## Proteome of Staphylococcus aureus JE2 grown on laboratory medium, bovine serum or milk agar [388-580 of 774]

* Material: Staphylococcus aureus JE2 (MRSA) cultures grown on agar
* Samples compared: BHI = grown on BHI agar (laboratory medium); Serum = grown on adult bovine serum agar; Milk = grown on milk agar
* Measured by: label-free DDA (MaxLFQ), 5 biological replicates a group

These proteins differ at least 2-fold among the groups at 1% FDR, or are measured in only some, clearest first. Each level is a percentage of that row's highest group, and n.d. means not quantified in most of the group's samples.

* dabA – Probable inorganic carbon transporter subunit DabA [Q2FJI9]	BHI = 7, Serum = 100, Milk = 19
* SAUSA300_0316 – ROK family protein [A0A0H2XJN5]	BHI = 23, Serum = 19, Milk = 100
* spoVG – Putative septation protein SpoVG [Q2FJE4]	BHI = 100, Serum = 44, Milk = 25
* moaB – Molybdenum cofactor biosynthesis protein B [A0A0H2XIY9]	BHI = 100, Serum = 48, Milk = 30
* SAUSA300_0474 – Putative endoribonuclease L-PSP [A0A0H2XK95]	BHI = 100, Serum = 31, Milk = 13
* pbp2 – peptidoglycan glycosyltransferase [A0A0H2XI32]	BHI = 36, Serum = 34, Milk = 100
* ileS – Isoleucine--tRNA ligase [Q2FHP4]	BHI = 82, Serum = 100, Milk = 29
* aroC – Chorismate synthase [Q2FGX4]	BHI = 28, Serum = 100, Milk = 66
* SAUSA300_0081 – TIGR04141 family sporadically distributed protein [A0A0H2XHK4]	BHI = 18, Serum = 53, Milk = 100
* SAUSA300_1304 – Uncharacterized protein [A0A0H2XH40]	BHI = 66, Serum = 100, Milk = 28
* SAUSA300_1463 – Bacilliredoxin SAUSA300_1463 [Q2FGL9]	BHI = 100, Serum = 40, Milk = 24
* SAUSA300_0553 – DUF1806 family protein [A0A0H2XJ34]	BHI = 100, Serum = 35, Milk = 21
* rpsI – Small ribosomal subunit protein uS9 [Q2FES2]	BHI = 100, Serum = 50, Milk = 25
* purB – Adenylosuccinate lyase [Q2FFI7]	BHI = 32, Serum = 100, Milk = 38
* SAUSA300_2461 – Glyoxalase family protein [A0A0H2XI94]	BHI = 23, Serum = 100, Milk = 11
* nfo – Probable endonuclease 4 [Q2FGG6]	BHI = 100, Serum = 27, Milk = 55
* SAUSA300_0733 – DegV family protein [A0A0H2XED7]	BHI = 100, Serum = 82, Milk = 28
* SAUSA300_0248 – Putative teichoic acid biosynthesis protein F [A0A0H2XKA0]	BHI = 25, Serum = 100, Milk = 27
* tpx – Thiol peroxidase [A0A0H2XHL5]	BHI = 100, Serum = 66, Milk = 32
* argH – Argininosuccinate lyase [Q2FIB5]	BHI = 13, Serum = n.d., Milk = 100
* manA – Mannose-6-phosphate isomerase [A0A0H2XE87]	BHI = 100, Serum = 30, Milk = 44
* glyA – Serine hydroxymethyltransferase [Q2FF15]	BHI = 36, Serum = 100, Milk = 74
* hisF – Imidazole glycerol phosphate synthase subunit HisF [Q2FDI8]	BHI = n.d., Serum = 100, Milk = 18
* rplF – Large ribosomal subunit protein uL6 [Q2FEQ4]	BHI = 100, Serum = 39, Milk = 46
* nrdR – Transcriptional repressor NrdR [Q2FG51]	BHI = 25, Serum = 100, Milk = 87
* glmS – Glutamine--fructose-6-phosphate aminotransferase [isomerizing] [A0A0H2XFA9]	BHI = 100, Serum = 32, Milk = 59
* SAUSA300_0012 – Putative homoserine O-acetyltransferase [A0A0H2XFU8]	BHI = n.d., Serum = 100, Milk = 16
* srrA – Transcriptional regulatory protein SrrA [A0A0H2XI68]	BHI = 100, Serum = 36, Milk = 96
* pyrB – Aspartate carbamoyltransferase catalytic subunit [Q2FHN8]	BHI = 100, Serum = 70, Milk = 33
* SAUSA300_1685 – UPF0478 protein SAUSA300_1685 [Q2FFZ9]	BHI = 29, Serum = 100, Milk = 80
* SAUSA300_0417 – Uncharacterized lipoprotein SAUSA300_0417 [Q2FJJ8]	BHI = n.d., Serum = 18, Milk = 100
* aldA – Putative aldehyde dehydrogenase AldA [Q2FK94]	BHI = 37, Serum = 81, Milk = 100
* fruB – Tagatose-6-phosphate kinase [A0A0H2XHH7]	BHI = 100, Serum = 21, Milk = 59
* SAUSA300_2254 – Putative 2-hydroxyacid dehydrogenase SAUSA300_2254 [Q2FEI9]	BHI = 35, Serum = 78, Milk = 100
* SAUSA300_1552 – bis(5-nucleosyl)-tetraphosphatase (symmetrical) [A0A0H2XE54]	BHI = 52, Serum = 100, Milk = 27
* aldA2 – Aldehyde dehydrogenase [A0A0H2XFU7]	BHI = 34, Serum = 60, Milk = 100
* dltC – D-alanyl carrier protein [Q2FIE1]	BHI = 100, Serum = 28, Milk = 24
* rplT – Large ribosomal subunit protein bL20 [Q2FG58]	BHI = 100, Serum = 23, Milk = 19
* fmtC – Phosphatidylglycerol lysyltransferase [A0A0H2XI50]	BHI = 32, Serum = 99, Milk = 100
* rsbU – Sigma-B regulation protein [A0A0H2XH68]	BHI = 30, Serum = 85, Milk = 100
* SAUSA300_0198 – Sce7725 family protein [A0A0H2XFU2]	BHI = 29, Serum = 86, Milk = 100
* SAUSA300_0555 – 3-hexulose-6-phosphate synthase [Q2FJ70]	BHI = 100, Serum = 66, Milk = 35
* SAUSA300_1971 – Endoribonuclease MazF [A0A0H2XJC8]	BHI = 62, Serum = 21, Milk = 100
* SAUSA300_2422 – Uncharacterized oxidoreductase SAUSA300_2422 [Q2FE21]	BHI = 71, Serum = 100, Milk = 34
* thrS – Threonine--tRNA ligase [Q2FG54]	BHI = 100, Serum = 65, Milk = 35
* serS – Serine--tRNA ligase [Q2FKP7]	BHI = 100, Serum = 33, Milk = 47
* SAUSA300_2553 – precorrin-2 dehydrogenase [A0A0H2XF98]	BHI = 20, Serum = 100, Milk = 48
* rnc – Ribonuclease 3 [Q2FHK5]	BHI = 61, Serum = 24, Milk = 100
* SAUSA300_0439 – Cytosolic protein [A0A0H2XEB3]	BHI = 19, Serum = 89, Milk = 100
* copA – Copper-exporting P-type ATPase [Q2FDV0]	BHI = 27, Serum = 100, Milk = 60
* rpsP – Small ribosomal subunit protein bS16 [Q2FHK0]	BHI = 100, Serum = 60, Milk = 23
* priA – Primosomal protein N [A0A0H2XFV2]	BHI = 40, Serum = 20, Milk = 100
* SAUSA300_0907 – GTP pyrophosphokinase [A0A0H2XGF7]	BHI = 23, Serum = 100, Milk = 68
* mscL – Large-conductance mechanosensitive channel [Q2FH87]	BHI = 19, Serum = 48, Milk = 100
* SAUSA300_0638 – phosphoenolpyruvate--glycerone phosphotransferase [A0A0H2XIP0]	BHI = 100, Serum = 70, Milk = 29
* asp23 – Alkaline shock protein 23 [Q2FEV0]	BHI = 100, Serum = 72, Milk = 31
* acyP – Acylphosphatase [Q2FH34]	BHI = 81, Serum = 100, Milk = 29
* SAUSA300_2401 – Putative mRNA interferase YoeB [A0A0H2XJD8]	BHI = 100, Serum = 58, Milk = 19
* thiI – Probable tRNA sulfurtransferase [Q2FG23]	BHI = 100, Serum = 22, Milk = 59
* dacA – Diadenylate cyclase [A0A0H2XIU4]	BHI = 29, Serum = 100, Milk = 73
* SAUSA300_0958 – Transcriptional regulator [A0A0H2XFZ6]	BHI = 65, Serum = 28, Milk = 100
* SAUSA300_0512 – PIN domain protein [A0A0H2XH87]	BHI = 36, Serum = 100, Milk = 94
* SAUSA300_1006 – UPF0637 protein SAUSA300_1006 [Q2FHX4]	BHI = 38, Serum = 94, Milk = 100
* fhs – Formate--tetrahydrofolate ligase [Q2FG06]	BHI = 89, Serum = 100, Milk = 38
* SAUSA300_0097 – DNA2/NAM7 helicase-like C-terminal domain-containing protein [A0A0H2XJQ0]	BHI = 30, Serum = 26, Milk = 100
* rpsG – Small ribosomal subunit protein uS7 [Q2FJ94]	BHI = 100, Serum = 88, Milk = 33
* tarJ – Ribulose-5-phosphate reductase [A0A0H2XJ21]	BHI = 34, Serum = 79, Milk = 100
* clpB – Chaperone protein ClpB [A0A0H2XFR7]	BHI = 32, Serum = 71, Milk = 100
* SAUSA300_1258 – Tautomerase [A0A0H2XGH6]	BHI = 100, Serum = 37, Milk = 25
* obg – GTPase Obg [Q2FG83]	BHI = 36, Serum = 61, Milk = 100
* SAUSA300_2518 – Uncharacterized hydrolase SAUSA300_2518 [Q2FDS6]	BHI = 100, Serum = 97, Milk = 38
* SAUSA300_0730 – Uncharacterized membrane protein SAUSA300_0730 [Q2FIP5]	BHI = 44, Serum = 24, Milk = 100
* odhA – 2-oxoglutarate dehydrogenase E1 component [Q2FH25]	BHI = 40, Serum = 100, Milk = 95
* rplR – Large ribosomal subunit protein uL18 [Q2FEQ5]	BHI = 100, Serum = 32, Milk = 25
* sspB – Cysteine protease [A0A0H2XGH9]	BHI = 100, Serum = n.d., Milk = 22
* betA – Oxygen-dependent choline dehydrogenase [Q2FDP9]	BHI = 14, Serum = n.d., Milk = 100
* SAUSA300_2271 – Phosphosugar-binding transcriptional regulator [A0A0H2XII0]	BHI = 28, Serum = 27, Milk = 100
* hchA – Protein/nucleic acid deglycase HchA [Q2FJ89]	BHI = 100, Serum = 71, Milk = 39
* der – GTPase Der [Q2FGW7]	BHI = 35, Serum = 61, Milk = 100
* murQ – N-acetylmuramic acid 6-phosphate etherase [Q2FK71]	BHI = 17, Serum = n.d., Milk = 100
* metS – Methionine--tRNA ligase [A0A0H2XID2]	BHI = 78, Serum = 100, Milk = 35
* SAUSA300_2076 – Putative aldehyde dehydrogenase [Q2FF06]	BHI = 36, Serum = 92, Milk = 100
* pepT – Peptidase T [Q2FIP8]	BHI = 35, Serum = 100, Milk = 50
* SAUSA300_0716 – Ribonucleoside-diphosphate reductase [A0A0H2XES4]	BHI = 83, Serum = 39, Milk = 100
* SAUSA300_0859 – NADH-dependent flavin oxidoreductase [A0A0H2XGI5]	BHI = 100, Serum = 56, Milk = 29
* SAUSA300_1895 – Nitric oxide synthase oxygenase [A0A0H2XII3]	BHI = 100, Serum = 25, Milk = 38
* SAUSA300_1161 – Ribosomal protein L7Ae [A0A0H2XE67]	BHI = 100, Serum = 25, Milk = n.d.
* SAUSA300_0042 – Transcriptional regulator [A0A0H2XH92]	BHI = 36, Serum = 61, Milk = 100
* rpsJ – Small ribosomal subunit protein uS10 [Q2FEN8]	BHI = 100, Serum = 33, Milk = 49
* potA – Spermidine/putrescine import ATP-binding protein PotA [Q2FHY1]	BHI = 26, Serum = 100, Milk = 35
* SAUSA300_1905 – Peptidase C45 hydrolase domain-containing protein [A0A0H2XGB4]	BHI = n.d., Serum = 35, Milk = 100
* SAUSA300_2432 – 8-oxo-dGTP diphosphatase [A0A0H2XH98]	BHI = 55, Serum = 32, Milk = 100
* dnaN – Beta sliding clamp [A0A0H2XHU3]	BHI = 39, Serum = 94, Milk = 100
* SAUSA300_0997 – UPF0223 protein SAUSA300_0997 [Q2FHY3]	BHI = 100, Serum = 23, Milk = n.d.
* gcvT – Aminomethyltransferase [Q2FGI5]	BHI = 36, Serum = 57, Milk = 100
* pyrF – Orotidine 5'-phosphate decarboxylase [Q2FHN4]	BHI = 100, Serum = 32, Milk = 42
* fabH – Beta-ketoacyl-[acyl-carrier-protein] synthase III [Q2FI93]	BHI = 100, Serum = 76, Milk = 32
* prfA – Peptide chain release factor 1 [Q2FF10]	BHI = 100, Serum = 70, Milk = 35
* prmA – Ribosomal protein L11 methyltransferase [Q2FGE5]	BHI = 100, Serum = 27, Milk = 71
* SAUSA300_1344 – Putative DNA replication protein DnaD [A0A0H2XFM1]	BHI = 35, Serum = 100, Milk = 29
* hisH – Imidazole glycerol phosphate synthase subunit HisH [A0A0H2XKG0]	BHI = n.d., Serum = 100, Milk = 32
* SAUSA300_1725 – Transaldolase [A0A0H2XET4]	BHI = 46, Serum = 100, Milk = 41
* phoP – Alkaline phosphatase synthesis transcriptional regulatory protein PhoP [A0A0H2XI00]	BHI = 51, Serum = 38, Milk = 100
* ctsR – Transcriptional regulator CtsR [Q2FJB8]	BHI = 37, Serum = 100, Milk = 92
* SAUSA300_1299 – TelA-like protein SAUSA300_1299 [Q2FH32]	BHI = 36, Serum = 100, Milk = 49
* addA – ATP-dependent helicase/nuclease subunit A [Q2FIA8]	BHI = 27, Serum = 50, Milk = 100
* SAUSA300_1216 – Cardiolipin synthase [A0A0H2XHS8]	BHI = 31, Serum = 100, Milk = 93
* prs – Ribose-phosphate pyrophosphokinase [A0A0H2XHB4]	BHI = 43, Serum = 82, Milk = 100
* rpsM – Small ribosomal subunit protein uS13 [Q2FER3]	BHI = 100, Serum = 33, Milk = 32
* ftsK – DNA translocase FtsK [A0A0H2XHM5]	BHI = 26, Serum = 100, Milk = 34
* addB – ATP-dependent helicase/deoxyribonuclease subunit B [Q2FIA9]	BHI = 25, Serum = 100, Milk = 72
* deoC – Deoxyribose-phosphate aldolase [A0A0H2XFP3]	BHI = 100, Serum = 63, Milk = 40
* rimM – Ribosome maturation factor RimM [Q2FHJ9]	BHI = 100, Serum = 34, Milk = 53
* SAUSA300_1261 – Putative glutamyl aminopeptidase [A0A0H2XI69]	BHI = 63, Serum = 100, Milk = 36
* saeR – Response regulator SaeR [Q2FIT4]	BHI = 36, Serum = 51, Milk = 100
* efp – Elongation factor P [Q2FGJ3]	BHI = 100, Serum = 57, Milk = 37
* rpoA – DNA-directed RNA polymerase subunit alpha [Q2FER5]	BHI = 100, Serum = 64, Milk = 39
* SAUSA300_1624 – MutT/nudix family protein [A0A0H2XGI9]	BHI = 100, Serum = 52, Milk = 37
* SAUSA300_0384 – Uncharacterized protein [A0A0H2XEY5]	BHI = 35, Serum = 100, Milk = 84
* cshB – DEAD-box ATP-dependent RNA helicase CshB [A0A0H2XIF9]	BHI = 32, Serum = 100, Milk = 53
* SAUSA300_1904 – Phage protein [A0A0H2XG38]	BHI = 100, Serum = 33, Milk = 69
* tag – DNA-3-methyladenine glycosidase [A0A0H2XEA5]	BHI = 100, Serum = 34, Milk = 69
* SAUSA300_1891 – NETI motif-containing protein [A0A0H2XFU5]	BHI = 100, Serum = n.d., Milk = 17
* rpmA – Large ribosomal subunit protein bL27 [Q2FG82]	BHI = 100, Serum = 32, Milk = 20
* acnA – Aconitate hydratase [A0A0H2XKH5]	BHI = 43, Serum = 45, Milk = 100
* SAUSA300_0628 – Glycerol-3-phosphate cytidylyltransferase [A0A0H2XED9]	BHI = 30, Serum = 29, Milk = 100
* SAUSA300_1012 – UPF0358 protein SAUSA300_1012 [Q2FHW8]	BHI = 22, Serum = 100, Milk = 30
* sbi – Immunoglobulin-binding protein Sbi [Q2FE79]	BHI = 79, Serum = 100, Milk = 33
* SAUSA300_1916 – Aminotransferase [A0A0H2XJK0]	BHI = 53, Serum = 39, Milk = 100
* ilvE – Branched-chain-amino-acid aminotransferase [A0A0H2XIS2]	BHI = 59, Serum = 100, Milk = 44
* rplW – Large ribosomal subunit protein uL23 [Q2FEP1]	BHI = 100, Serum = 31, Milk = 48
* dnaA – Chromosomal replication initiator protein DnaA [Q2FKQ5]	BHI = 34, Serum = 65, Milk = 100
* SAUSA300_1052 – Fibrinogen-binding protein [A0A0H2XH00]	BHI = 100, Serum = 14, Milk = n.d.
* murI – Glutamate racemase [Q2FHT1]	BHI = 47, Serum = 42, Milk = 100
* SAUSA300_2207 – Xanthine/uracil permease family protein [A0A0H2XHC0]	BHI = n.d., Serum = 100, Milk = 25
* SAUSA300_0740 – HD domain-containing protein [A0A0H2XJ54]	BHI = 18, Serum = 100, Milk = 48
* rplJ – Large ribosomal subunit protein uL10 [Q2FJA1]	BHI = 97, Serum = 100, Milk = 42
* radA – DNA repair protein RadA [A0A0H2XI63]	BHI = 25, Serum = 85, Milk = 100
* SAUSA300_2080 – Uncharacterized protein [A0A0H2XIK5]	BHI = 33, Serum = 100, Milk = 76
* recA – Protein RecA [A8Z1V6]	BHI = 40, Serum = 62, Milk = 100
* SAUSA300_0995 – Dihydrolipoamide acetyltransferase component of pyruvate dehydrogenase complex [A0A0H2XJG3]	BHI = 100, Serum = 96, Milk = 43
* lacG – 6-phospho-beta-galactosidase [Q2FEU3]	BHI = 68, Serum = 31, Milk = 100
* mecA – Penicillin-binding protein 2 [A0A0H2XHY4]	BHI = 56, Serum = 38, Milk = 100
* dinG – 3'-5' exonuclease DinG [Q2FGY5]	BHI = 40, Serum = 100, Milk = 75
* hslV – ATP-dependent protease subunit HslV [Q2FHI5]	BHI = 55, Serum = 100, Milk = 35
* rnj1 – Ribonuclease J 1 [Q2FHZ1]	BHI = 44, Serum = 100, Milk = 81
* SAUSA300_2398 – Putative membrane protein [A0A0H2XJF7]	BHI = 37, Serum = 24, Milk = 100
* SAUSA300_1986 – Nitroreductase family protein [A0A0H2XDT0]	BHI = 32, Serum = 73, Milk = 100
* queF – NADPH-dependent 7-cyano-7-deazaguanine reductase [Q2FIR2]	BHI = 93, Serum = 100, Milk = 23
* SAUSA300_0114 – HTH-type transcriptional regulator SarS [A0A0H2XHA2]	BHI = 100, Serum = 87, Milk = 33
* SAUSA300_0485 – Cell-division initiation protein [A0A0H2XFQ2]	BHI = 26, Serum = 27, Milk = 100
* truB – tRNA pseudouridine synthase B [Q2FHG7]	BHI = 36, Serum = 53, Milk = 100
* alsS – Alpha-acetolactate synthase [A0A0H2XHS9]	BHI = 100, Serum = 37, Milk = 28
* SAUSA300_1333 – Dynamin N-terminal domain-containing protein [A0A0H2XKF4]	BHI = 41, Serum = 96, Milk = 100
* SAUSA300_1688 – Phenylalanyl-tRNA synthetase (Beta subunit) [A0A0H2XIH7]	BHI = 100, Serum = 71, Milk = 42
* SAUSA300_0844 – Type II NADH:quinone oxidoreductase [Q2FID4]	BHI = 56, Serum = 46, Milk = 100
* arlR – Response regulator ArlR [Q2FH23]	BHI = 38, Serum = 49, Milk = 100
* hisC – Putative pyridoxal phosphate-dependent acyltransferase [A0A0H2XGU8]	BHI = n.d., Serum = 100, Milk = 43
* SAUSA300_2143 – DUF2273 domain-containing protein [A0A0H2XI20]	BHI = 21, Serum = 38, Milk = 100
* SAUSA300_1848 – Nucleoside triphosphate/diphosphate phosphatase [Q2FFM8]	BHI = 56, Serum = 100, Milk = 34
* rplE – Large ribosomal subunit protein uL5 [Q2FEQ1]	BHI = 100, Serum = 45, Milk = 64
* sun – 16S rRNA (cytosine(967)-C(5))-methyltransferase [A0A0H2XI89]	BHI = 36, Serum = 48, Milk = 100
* SAUSA300_0930 – lipoate--protein ligase [A0A0H2XFJ1]	BHI = 48, Serum = 100, Milk = 42
* SAUSA300_1787 – HIT family protein [A0A0H2XH57]	BHI = 94, Serum = 100, Milk = 39
* mvaD – diphosphomevalonate decarboxylase [A0A0H2XIV6]	BHI = 100, Serum = 26, Milk = 33
* SAUSA300_0430 – Serine aminopeptidase S33 domain-containing protein [A0A0H2XI47]	BHI = 32, Serum = 100, Milk = 28
* SAUSA300_2236 – Acyl-CoA dehydrogenase [A0A0H2XI18]	BHI = 100, Serum = 49, Milk = 26
* SAUSA300_1894 – Nicotinate phosphoribosyltransferase [A0A0H2XI81]	BHI = 100, Serum = 57, Milk = 41
* hpt – Hypoxanthine phosphoribosyltransferase [A0A0H2XGC3]	BHI = 100, Serum = 48, Milk = 41
* SAUSA300_0668 – Uncharacterized protein [A0A0H2XG53]	BHI = 23, Serum = 100, Milk = 74
* SAUSA300_0702 – Urea amidolyase-related protein [A0A0H2XHY6]	BHI = 40, Serum = 100, Milk = 82
* SAUSA300_1495 – Uncharacterized protein [A0A0H2XGB2]	BHI = 100, Serum = 40, Milk = 52
* SAUSA300_1902 – Uncharacterized protein SAUSA300_1902 [Q2FFH4]	BHI = 100, Serum = 52, Milk = 41
* mqo – Probable malate:quinone oxidoreductase [A0A0H2XHG3]	BHI = 47, Serum = 100, Milk = 98
* SAUSA300_0749 – Gluconeogenesis factor [A0A0H2XK03]	BHI = 39, Serum = 100, Milk = 84
* SAUSA300_0982 – DUF697 domain-containing protein [A0A0H2XEX3]	BHI = 49, Serum = 42, Milk = 100
* rplU – Large ribosomal subunit protein bL21 [Q2FG80]	BHI = 100, Serum = 40, Milk = 42
* rpsS – Small ribosomal subunit protein uS19 [Q2FEP3]	BHI = 100, Serum = 31, Milk = 25
* SAUSA300_0822 – Iron-sulfur cluster assembly SufBD family protein SAUSA300_0822 [Q2FIF6]	BHI = 42, Serum = 77, Milk = 100
* ddl – D-alanine--D-alanine ligase [Q2FF43]	BHI = 46, Serum = 80, Milk = 100
* atpH – ATP synthase subunit delta [Q2FF21]	BHI = 69, Serum = 100, Milk = 37
* pfkA – ATP-dependent 6-phosphofructokinase [A8Z2L4]	BHI = 100, Serum = 49, Milk = 83
* SAUSA300_0556 – SIS domain protein [A0A0H2XGT0]	BHI = 100, Serum = 71, Milk = 32
* glpP – Glycerol uptake operon antiterminator regulatory protein [A0A0H2XJE4]	BHI = 29, Serum = 83, Milk = 100
* SAUSA300_0649 – DUF47 domain-containing protein [A0A0H2XED3]	BHI = 100, Serum = 46, Milk = 89
* gpsA – Glycerol-3-phosphate dehydrogenase [NAD(P)+] [Q2FGW8]	BHI = 41, Serum = 100, Milk = 94
* SAUSA300_1898 – Pectate lyase superfamily protein domain-containing protein [A0A0H2XFB5]	BHI = 38, Serum = 71, Milk = 100
* SAUSA300_0592 – Uncharacterized protein [A0A0H2XE39]	BHI = 36, Serum = 62, Milk = 100
* rsmA – Ribosomal RNA small subunit methyltransferase A [Q2FJE9]	BHI = 49, Serum = 40, Milk = 100
* SAUSA300_1040 – Cell division protein ZapA [A0A0H2XHV3]	BHI = 100, Serum = 31, Milk = n.d.
* rplA – Large ribosomal subunit protein uL1 [Q2FJA2]	BHI = 100, Serum = 45, Milk = 53
* atl – Bifunctional autolysin [A0A0H2XIJ3]	BHI = 70, Serum = 39, Milk = 100
* deoB – Phosphopentomutase [Q2FKC0]	BHI = 73, Serum = 100, Milk = 43